== PI4P and PI(4,5)P2 molecular species in embryonic mouse cortex across Mboat7 genotypes from E11.5 to E13.5 ==

MBOAT7, also called LPLAT11, is the acyltransferase that loads arachidonic acid onto phosphatidylinositol, and its loss causes microcephaly in humans and mice. Cortices were dissected at E11.5, E12.5 and E13.5 from several kinds of embryo: global Mboat7 knockouts and their heterozygous littermates, and floxed Mboat7 embryos carrying either Sox1-Cre, which deletes in the neuroepithelium before E8.5, or Emx1-Cre, which deletes in the dorsal telencephalon, alongside matching controls. PI4P and PI(4,5)P2 were methylated and measured by supercritical fluid chromatography–tandem mass spectrometry. Each species is named by its total acyl carbons and double bonds, so 38:4 is mainly the stearoyl–arachidonoyl form.

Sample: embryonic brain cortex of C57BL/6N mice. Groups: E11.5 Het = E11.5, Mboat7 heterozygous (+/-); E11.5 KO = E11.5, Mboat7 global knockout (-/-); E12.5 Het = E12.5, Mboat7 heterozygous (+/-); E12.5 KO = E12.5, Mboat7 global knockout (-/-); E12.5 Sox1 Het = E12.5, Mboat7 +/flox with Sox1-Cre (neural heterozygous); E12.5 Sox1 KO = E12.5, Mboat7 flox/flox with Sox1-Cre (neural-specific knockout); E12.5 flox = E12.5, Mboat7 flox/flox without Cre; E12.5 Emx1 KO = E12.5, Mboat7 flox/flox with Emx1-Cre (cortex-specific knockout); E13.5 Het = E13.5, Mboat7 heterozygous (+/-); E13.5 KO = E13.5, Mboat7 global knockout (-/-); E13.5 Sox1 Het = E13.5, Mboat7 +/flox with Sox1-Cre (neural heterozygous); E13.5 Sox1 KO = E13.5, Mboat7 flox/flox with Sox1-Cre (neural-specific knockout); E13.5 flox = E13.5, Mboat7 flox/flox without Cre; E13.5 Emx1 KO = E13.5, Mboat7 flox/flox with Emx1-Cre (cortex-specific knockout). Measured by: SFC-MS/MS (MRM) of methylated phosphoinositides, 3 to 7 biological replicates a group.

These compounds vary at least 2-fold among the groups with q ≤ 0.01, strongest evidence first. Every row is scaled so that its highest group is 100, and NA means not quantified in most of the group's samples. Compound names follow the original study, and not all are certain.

molecule	E11.5 Het	E11.5 KO	E12.5 Het	E12.5 KO	E12.5 Sox1 Het	E12.5 Sox1 KO	E12.5 flox	E12.5 Emx1 KO	E13.5 Het	E13.5 KO	E13.5 Sox1 Het	E13.5 Sox1 KO	E13.5 flox	E13.5 Emx1 KO
PIP2 32:1	1	6	4	28	3	19	3	7	8	100	4	49	6	22
PIP2 40:7	2	12	8	46	7	32	7	13	16	100	12	79	18	33
PIP 34:2	2	13	9	80	7	57	9	17	10	100	7	56	12	40
PIP2 38:6	2	7	8	29	7	19	7	11	20	100	14	89	22	29
PIP 34:1	3	15	12	95	11	71	12	21	12	100	9	70	17	51
PIP 34:0	3	10	12	100	13	63	12	21	11	87	11	94	15	53
PIP2 34:2	3	17	7	48	7	34	7	14	11	100	6	49	9	29
PIP 40:7	3	14	7	46	7	42	7	15	14	100	14	84	14	39
PIP2 34:0	4	18	12	62	14	51	14	22	13	86	10	100	14	39
PIP2 34:1	4	22	10	58	10	46	11	20	13	100	8	74	12	36
PIP 40:6	3	14	12	56	12	52	13	19	16	97	17	100	24	37
PIP2 40:6	4	16	11	47	12	37	10	18	19	98	17	100	22	30
PIP 38:6	3	5	11	33	9	29	12	16	21	100	17	95	23	41
PIP 36:1	4	18	19	100	13	58	19	25	9	52	8	50	13	39
PIP2 38:5	12	5	41	14	41	20	40	39	100	37	76	32	79	65
PIP 38:4	8	4	64	22	43	25	41	53	79	39	70	43	100	82
PIP 38:5	10	4	52	20	44	24	50	50	78	34	66	36	100	69
PIP 38:3	9	4	78	28	46	25	48	50	72	35	65	37	93	100
PIP2 36:4	6	7	27	21	31	22	26	26	100	83	63	72	66	68
PIP2 38:4	11	6	43	14	44	20	37	36	100	37	82	41	77	69
PIP2 38:3	10	5	49	15	46	23	46	41	100	40	73	39	71	72
PIP 36:2	5	21	18	100	16	59	18	29	11	61	10	41	17	45
PIP 36:4	6	5	39	44	29	32	27	33	81	100	61	87	89	92
PIP 40:5	8	22	29	77	27	74	25	40	26	96	27	100	35	60
PIP2 36:2	9	38	22	80	21	59	24	39	23	100	14	64	20	42
PIP2 36:1	11	51	21	80	26	76	27	40	16	100	15	84	18	48
PIP2 40:5	10	28	21	58	25	59	21	32	33	100	27	98	34	47
PIP 36:3	7	15	51	88	41	54	37	47	62	94	55	69	78	100
PIP2 36:3	10	19	37	50	35	37	38	41	94	100	54	72	60	76
PIP2 40:4	10	37	24	68	27	70	22	33	26	100	22	100	27	42
PIP 40:3	8	32	40	100	32	89	39	52	13	80	23	96	35	71
PIP 40:4	9	27	34	100	22	73	26	37	23	99	24	100	30	43
PIP 38:2	9	8	85	52	52	47	60	59	81	45	61	43	90	100
PIP2 40:3	13	36	31	72	30	81	27	36	27	100	23	95	25	49
PIP2 38:2	14	13	67	30	67	43	68	59	100	55	78	59	68	88

Arachidonate-type species such as PIP 38:4 and PIP2 38:4 are lower in global and Sox1-Cre knockouts than in their control groups at each age. Species with monounsaturated chains (34:1, 34:2, 36:1, 36:2) and with DHA/DPA-type chains (38:6, 40:6, 40:7) instead peak in the knockouts, most often in the E13.5 global knockout. The Emx1-Cre cortices show a weaker version of this shift, with no drop in 38:4 species at E12.5, and most species rise steeply with age; the control groups are mostly heterozygotes rather than wild type.